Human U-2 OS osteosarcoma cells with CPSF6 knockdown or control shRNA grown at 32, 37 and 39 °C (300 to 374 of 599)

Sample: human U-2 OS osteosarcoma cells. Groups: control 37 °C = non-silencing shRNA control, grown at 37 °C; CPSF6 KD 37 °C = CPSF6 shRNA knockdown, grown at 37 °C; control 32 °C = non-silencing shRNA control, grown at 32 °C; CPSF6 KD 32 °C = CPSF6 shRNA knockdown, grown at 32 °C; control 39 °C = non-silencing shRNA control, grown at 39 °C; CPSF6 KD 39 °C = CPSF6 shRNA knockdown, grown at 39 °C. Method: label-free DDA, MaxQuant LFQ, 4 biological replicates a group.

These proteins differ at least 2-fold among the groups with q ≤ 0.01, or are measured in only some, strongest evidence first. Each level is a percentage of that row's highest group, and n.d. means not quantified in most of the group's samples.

UBE2S (Ubiquitin-conjugating enzyme E2 S): control 37 °C = 45, CPSF6 KD 37 °C = 40, control 32 °C = 53, CPSF6 KD 32 °C = 100, control 39 °C = 56, CPSF6 KD 39 °C = 42; TK1 (Thymidine kinase, cytosolic): control 37 °C = 63, CPSF6 KD 37 °C = 47, control 32 °C = 48, CPSF6 KD 32 °C = 100, control 39 °C = 75, CPSF6 KD 39 °C = 46; SPAG5 (Sperm-associated antigen 5): control 37 °C = n.d., CPSF6 KD 37 °C = 24, control 32 °C = 39, CPSF6 KD 32 °C = 100, control 39 °C = n.d., CPSF6 KD 39 °C = n.d.; COQ8B (Atypical kinase COQ8B, mitochondrial): control 37 °C = 100, CPSF6 KD 37 °C = 76, control 32 °C = 61, CPSF6 KD 32 °C = 42, control 39 °C = 96, CPSF6 KD 39 °C = 74; SLC7A1 (High affinity cationic amino acid transporter 1): control 37 °C = 43, CPSF6 KD 37 °C = 67, control 32 °C = 60, CPSF6 KD 32 °C = 100, control 39 °C = 33, CPSF6 KD 39 °C = 60; KIFC1 (Kinesin-like protein KIFC1): control 37 °C = 45, CPSF6 KD 37 °C = 50, control 32 °C = 40, CPSF6 KD 32 °C = 100, control 39 °C = 44, CPSF6 KD 39 °C = 43; BAX (Apoptosis regulator BAX): control 37 °C = 80, CPSF6 KD 37 °C = 68, control 32 °C = 45, CPSF6 KD 32 °C = 46, control 39 °C = 100, CPSF6 KD 39 °C = 82; YAP1 (Transcriptional coactivator YAP1): control 37 °C = 80, CPSF6 KD 37 °C = 51, control 32 °C = 55, CPSF6 KD 32 °C = 43, control 39 °C = 100, CPSF6 KD 39 °C = 52; ALG9 (Alpha-1,2-mannosyltransferase ALG9): control 37 °C = 49, CPSF6 KD 37 °C = 100, control 32 °C = 52, CPSF6 KD 32 °C = 98, control 39 °C = 44, CPSF6 KD 39 °C = 95; PCLAF (PCNA-associated factor): control 37 °C = 71, CPSF6 KD 37 °C = 47, control 32 °C = 58, CPSF6 KD 32 °C = 100, control 39 °C = 69, CPSF6 KD 39 °C = 41; GLG1 (Golgi apparatus protein 1): control 37 °C = 100, CPSF6 KD 37 °C = 77, control 32 °C = 72, CPSF6 KD 32 °C = 43, control 39 °C = 77, CPSF6 KD 39 °C = 60; USP34 (Ubiquitin carboxyl-terminal hydrolase 34): control 37 °C = 72, CPSF6 KD 37 °C = 66, control 32 °C = 77, CPSF6 KD 32 °C = 100, control 39 °C = 36, CPSF6 KD 39 °C = 34; LAMC1 (Laminin subunit gamma-1): control 37 °C = 77, CPSF6 KD 37 °C = 91, control 32 °C = 55, CPSF6 KD 32 °C = 46, control 39 °C = 58, CPSF6 KD 39 °C = 100; NDUFAF2 (NADH dehydrogenase [ubiquinone] 1 alpha subcomplex assembly factor 2): control 37 °C = 64, CPSF6 KD 37 °C = 88, control 32 °C = 48, CPSF6 KD 32 °C = 54, control 39 °C = 69, CPSF6 KD 39 °C = 100; PEPD (Xaa-Pro dipeptidase): control 37 °C = 81, CPSF6 KD 37 °C = 54, control 32 °C = 68, CPSF6 KD 32 °C = 44, control 39 °C = 100, CPSF6 KD 39 °C = 60; HLA-B (HLA class I histocompatibility antigen, B alpha chain): control 37 °C = 55, CPSF6 KD 37 °C = 71, control 32 °C = 95, CPSF6 KD 32 °C = 100, control 39 °C = 49, CPSF6 KD 39 °C = 61; EDF1 (Endothelial differentiation-related factor 1): control 37 °C = 83, CPSF6 KD 37 °C = 72, control 32 °C = 52, CPSF6 KD 32 °C = 45, control 39 °C = 100, CPSF6 KD 39 °C = 80; DNAJC13 (DnaJ homolog subfamily C member 13): control 37 °C = 100, CPSF6 KD 37 °C = 51, control 32 °C = 70, CPSF6 KD 32 °C = 41, control 39 °C = 81, CPSF6 KD 39 °C = 52; STXBP2 (Syntaxin-binding protein 2): control 37 °C = 100, CPSF6 KD 37 °C = 72, control 32 °C = 67, CPSF6 KD 32 °C = 47, control 39 °C = 96, CPSF6 KD 39 °C = 73; SRXN1 (Sulfiredoxin-1): control 37 °C = 44, CPSF6 KD 37 °C = 59, control 32 °C = 67, CPSF6 KD 32 °C = 100, control 39 °C = 48, CPSF6 KD 39 °C = 48.
HEXA (Beta-hexosaminidase subunit alpha): control 37 °C = 100, CPSF6 KD 37 °C = 55, control 32 °C = 76, CPSF6 KD 32 °C = 47, control 39 °C = 92, CPSF6 KD 39 °C = 50; MTHFD2 (Bifunctional methylenetetrahydrofolate dehydrogenase/cyclohydrolase, mitochondrial): control 37 °C = 53, CPSF6 KD 37 °C = 77, control 32 °C = 81, CPSF6 KD 32 °C = 100, control 39 °C = 49, CPSF6 KD 39 °C = 68; RRAS2 (Ras-related protein R-Ras2): control 37 °C = 40, CPSF6 KD 37 °C = 88, control 32 °C = 49, CPSF6 KD 32 °C = 100, control 39 °C = 41, CPSF6 KD 39 °C = 79; STXBP1 (Syntaxin-binding protein 1): control 37 °C = 42, CPSF6 KD 37 °C = 84, control 32 °C = 37, CPSF6 KD 32 °C = 53, control 39 °C = 45, CPSF6 KD 39 °C = 100; RBM4/RBM4B (RNA-binding protein 4): control 37 °C = 87, CPSF6 KD 37 °C = 59, control 32 °C = 100, CPSF6 KD 32 °C = 86, control 39 °C = 82, CPSF6 KD 39 °C = 45; FUCA1 (Tissue alpha-L-fucosidase): control 37 °C = 100, CPSF6 KD 37 °C = 73, control 32 °C = 51, CPSF6 KD 32 °C = 36, control 39 °C = 99, CPSF6 KD 39 °C = 67; LAMTOR1 (Ragulator complex protein LAMTOR1): control 37 °C = 93, CPSF6 KD 37 °C = 51, control 32 °C = 68, CPSF6 KD 32 °C = 48, control 39 °C = 100, CPSF6 KD 39 °C = 59; BZW1 (eIF5-mimic protein 2): control 37 °C = 71, CPSF6 KD 37 °C = 58, control 32 °C = 84, CPSF6 KD 32 °C = 100, control 39 °C = 65, CPSF6 KD 39 °C = 47; TSR1 (Pre-rRNA-processing protein TSR1 homolog): control 37 °C = 55, CPSF6 KD 37 °C = 78, control 32 °C = 67, CPSF6 KD 32 °C = 100, control 39 °C = 45, CPSF6 KD 39 °C = 68; PUS7 (Pseudouridylate synthase 7 homolog): control 37 °C = 67, CPSF6 KD 37 °C = 54, control 32 °C = 100, CPSF6 KD 32 °C = 97, control 39 °C = 60, CPSF6 KD 39 °C = 48; ERGIC1 (Endoplasmic reticulum-Golgi intermediate compartment protein 1): control 37 °C = 96, CPSF6 KD 37 °C = 84, control 32 °C = 57, CPSF6 KD 32 °C = 49, control 39 °C = 100, CPSF6 KD 39 °C = 95; TBCD (Tubulin-specific chaperone D): control 37 °C = 95, CPSF6 KD 37 °C = 70, control 32 °C = 58, CPSF6 KD 32 °C = 49, control 39 °C = 100, CPSF6 KD 39 °C = 81; CCNB1 (G2/mitotic-specific cyclin-B1): control 37 °C = 47, CPSF6 KD 37 °C = 38, control 32 °C = 38, CPSF6 KD 32 °C = 100, control 39 °C = 47, CPSF6 KD 39 °C = 44; CADM1 (Cell adhesion molecule 1): control 37 °C = 56, CPSF6 KD 37 °C = 98, control 32 °C = 48, CPSF6 KD 32 °C = 80, control 39 °C = 51, CPSF6 KD 39 °C = 100; IMUP (Immortalization up-regulated protein): control 37 °C = 47, CPSF6 KD 37 °C = 26, control 32 °C = 100, CPSF6 KD 32 °C = 57, control 39 °C = 41, CPSF6 KD 39 °C = 28; NTPCR (Cancer-related nucleoside-triphosphatase): control 37 °C = 59, CPSF6 KD 37 °C = 98, control 32 °C = 43, CPSF6 KD 32 °C = 65, control 39 °C = 73, CPSF6 KD 39 °C = 100; CRELD2 (Protein disulfide isomerase CRELD2): control 37 °C = 84, CPSF6 KD 37 °C = 70, control 32 °C = 50, CPSF6 KD 32 °C = 40, control 39 °C = 100, CPSF6 KD 39 °C = 79; HMGB3 (High mobility group protein B3): control 37 °C = 47, CPSF6 KD 37 °C = 70, control 32 °C = 75, CPSF6 KD 32 °C = 100, control 39 °C = 52, CPSF6 KD 39 °C = 62; AKAP8 (A-kinase anchor protein 8): control 37 °C = 57, CPSF6 KD 37 °C = 56, control 32 °C = 100, CPSF6 KD 32 °C = 92, control 39 °C = 40, CPSF6 KD 39 °C = 40; POMP (Proteasome maturation protein): control 37 °C = 31, CPSF6 KD 37 °C = 66, control 32 °C = 50, CPSF6 KD 32 °C = 100, control 39 °C = 35, CPSF6 KD 39 °C = 63.
TMX3 (Protein disulfide-isomerase TMX3): control 37 °C = 99, CPSF6 KD 37 °C = 64, control 32 °C = 62, CPSF6 KD 32 °C = 48, control 39 °C = 100, CPSF6 KD 39 °C = 67; RBP1 (Retinol-binding protein 1): control 37 °C = 100, CPSF6 KD 37 °C = 54, control 32 °C = 80, CPSF6 KD 32 °C = 48, control 39 °C = 98, CPSF6 KD 39 °C = 46; FKBP7 (Peptidyl-prolyl cis-trans isomerase FKBP7): control 37 °C = 91, CPSF6 KD 37 °C = 51, control 32 °C = 64, CPSF6 KD 32 °C = 38, control 39 °C = 100, CPSF6 KD 39 °C = 49; OSBPL10 (Oxysterol-binding protein-related protein 10): control 37 °C = 94, CPSF6 KD 37 °C = 78, control 32 °C = 54, CPSF6 KD 32 °C = 50, control 39 °C = 100, CPSF6 KD 39 °C = 91; ENAH (Protein enabled homolog): control 37 °C = 96, CPSF6 KD 37 °C = 57, control 32 °C = 62, CPSF6 KD 32 °C = 45, control 39 °C = 100, CPSF6 KD 39 °C = 61; CD44 (CD44 antigen): control 37 °C = 50, CPSF6 KD 37 °C = 71, control 32 °C = 74, CPSF6 KD 32 °C = 100, control 39 °C = 46, CPSF6 KD 39 °C = 72; INCENP (Inner centromere protein): control 37 °C = n.d., CPSF6 KD 37 °C = 30, control 32 °C = n.d., CPSF6 KD 32 °C = 100, control 39 °C = n.d., CPSF6 KD 39 °C = n.d.; NIT1 (Deaminated glutathione amidase): control 37 °C = 74, CPSF6 KD 37 °C = 52, control 32 °C = 60, CPSF6 KD 32 °C = 41, control 39 °C = 100, CPSF6 KD 39 °C = 65; HSPA12A (Heat shock 70 kDa protein 12A): control 37 °C = 62, CPSF6 KD 37 °C = 82, control 32 °C = 47, CPSF6 KD 32 °C = 48, control 39 °C = 62, CPSF6 KD 39 °C = 100; ARSA (Arylsulfatase A): control 37 °C = 92, CPSF6 KD 37 °C = 88, control 32 °C = 43, CPSF6 KD 32 °C = 42, control 39 °C = 100, CPSF6 KD 39 °C = 93; DPH6 (Diphthine--ammonia ligase): control 37 °C = 34, CPSF6 KD 37 °C = 39, control 32 °C = 80, CPSF6 KD 32 °C = 100, control 39 °C = n.d., CPSF6 KD 39 °C = n.d.; HSPA14 (Heat shock 70 kDa protein 14): control 37 °C = 52, CPSF6 KD 37 °C = 74, control 32 °C = 76, CPSF6 KD 32 °C = 100, control 39 °C = 48, CPSF6 KD 39 °C = 71; SRI (Sorcin): control 37 °C = 81, CPSF6 KD 37 °C = 54, control 32 °C = 82, CPSF6 KD 32 °C = 47, control 39 °C = 100, CPSF6 KD 39 °C = 53; CTH (Cystathionine gamma-lyase): control 37 °C = 47, CPSF6 KD 37 °C = 93, control 32 °C = 75, CPSF6 KD 32 °C = 76, control 39 °C = 54, CPSF6 KD 39 °C = 100; PML (Protein PML): control 37 °C = 100, CPSF6 KD 37 °C = 37, control 32 °C = 75, CPSF6 KD 32 °C = 48, control 39 °C = 79, CPSF6 KD 39 °C = 43; OTUD6B (Deubiquitinase OTUD6B): control 37 °C = 77, CPSF6 KD 37 °C = 39, control 32 °C = 100, CPSF6 KD 32 °C = 56, control 39 °C = 79, CPSF6 KD 39 °C = 38; CHAC2 (Glutathione-specific gamma-glutamylcyclotransferase 2): control 37 °C = 51, CPSF6 KD 37 °C = 33, control 32 °C = n.d., CPSF6 KD 32 °C = 34, control 39 °C = 100, CPSF6 KD 39 °C = n.d.; KIF4A (Chromosome-associated kinesin KIF4A): control 37 °C = 56, CPSF6 KD 37 °C = 60, control 32 °C = 59, CPSF6 KD 32 °C = 100, control 39 °C = 48, CPSF6 KD 39 °C = 51; LSS (Lanosterol synthase): control 37 °C = 100, CPSF6 KD 37 °C = 56, control 32 °C = 68, CPSF6 KD 32 °C = 47, control 39 °C = 93, CPSF6 KD 39 °C = 59; IFIT3 (Interferon-induced protein with tetratricopeptide repeats 3): control 37 °C = n.d., CPSF6 KD 37 °C = n.d., control 32 °C = 100, CPSF6 KD 32 °C = 31, control 39 °C = n.d., CPSF6 KD 39 °C = n.d..
ITGA6 (Integrin alpha-6): control 37 °C = 68, CPSF6 KD 37 °C = 90, control 32 °C = 45, CPSF6 KD 32 °C = 67, control 39 °C = 57, CPSF6 KD 39 °C = 100; FNDC3B (Fibronectin type III domain-containing protein 3B): control 37 °C = 67, CPSF6 KD 37 °C = 100, control 32 °C = 47, CPSF6 KD 32 °C = 42, control 39 °C = 46, CPSF6 KD 39 °C = 89; TCP11L1 (T-complex protein 11-like protein 1): control 37 °C = 43, CPSF6 KD 37 °C = 85, control 32 °C = 41, CPSF6 KD 32 °C = 63, control 39 °C = 48, CPSF6 KD 39 °C = 100; HK2 (Hexokinase-2): control 37 °C = 50, CPSF6 KD 37 °C = 90, control 32 °C = 55, CPSF6 KD 32 °C = 99, control 39 °C = 42, CPSF6 KD 39 °C = 100; ABCD3 (ATP-binding cassette sub-family D member 3): control 37 °C = 91, CPSF6 KD 37 °C = 57, control 32 °C = 45, CPSF6 KD 32 °C = 49, control 39 °C = 100, CPSF6 KD 39 °C = 61; STK38 (Serine/threonine-protein kinase 38): control 37 °C = 100, CPSF6 KD 37 °C = 52, control 32 °C = 73, CPSF6 KD 32 °C = 38, control 39 °C = 95, CPSF6 KD 39 °C = 59; LAMP1 (Lysosome-associated membrane glycoprotein 1): control 37 °C = 96, CPSF6 KD 37 °C = 54, control 32 °C = 67, CPSF6 KD 32 °C = 49, control 39 °C = 100, CPSF6 KD 39 °C = 59; HNRNPA1/HNRNPA1L2 (Heterogeneous nuclear ribonucleoprotein A1): control 37 °C = 75, CPSF6 KD 37 °C = 54, control 32 °C = 100, CPSF6 KD 32 °C = 65, control 39 °C = 78, CPSF6 KD 39 °C = 48; CACNA2D1 (Voltage-dependent calcium channel subunit alpha-2/delta-1): control 37 °C = 74, CPSF6 KD 37 °C = 78, control 32 °C = 35, CPSF6 KD 32 °C = 50, control 39 °C = 62, CPSF6 KD 39 °C = 100; SORBS1 (Sorbin and SH3 domain-containing protein 1): control 37 °C = 42, CPSF6 KD 37 °C = 93, control 32 °C = 45, CPSF6 KD 32 °C = 60, control 39 °C = 42, CPSF6 KD 39 °C = 100; BLTP3A (Bridge-like lipid transfer protein family member 3A): control 37 °C = 32, CPSF6 KD 37 °C = 93, control 32 °C = 56, CPSF6 KD 32 °C = 100, control 39 °C = 34, CPSF6 KD 39 °C = 93; DHRS7 (Dehydrogenase/reductase SDR family member 7): control 37 °C = 89, CPSF6 KD 37 °C = 61, control 32 °C = 67, CPSF6 KD 32 °C = 48, control 39 °C = 100, CPSF6 KD 39 °C = 66; DDAH1 (N(G),N(G)-dimethylarginine dimethylaminohydrolase 1): control 37 °C = 54, CPSF6 KD 37 °C = 86, control 32 °C = 47, CPSF6 KD 32 °C = 51, control 39 °C = 76, CPSF6 KD 39 °C = 100; ASPH (Aspartyl/asparaginyl beta-hydroxylase): control 37 °C = 68, CPSF6 KD 37 °C = 91, control 32 °C = 48, CPSF6 KD 32 °C = 61, control 39 °C = 70, CPSF6 KD 39 °C = 100; HIBCH (3-hydroxyisobutyryl-CoA hydrolase, mitochondrial): control 37 °C = 78, CPSF6 KD 37 °C = 76, control 32 °C = 53, CPSF6 KD 32 °C = 45, control 39 °C = 100, CPSF6 KD 39 °C = 96.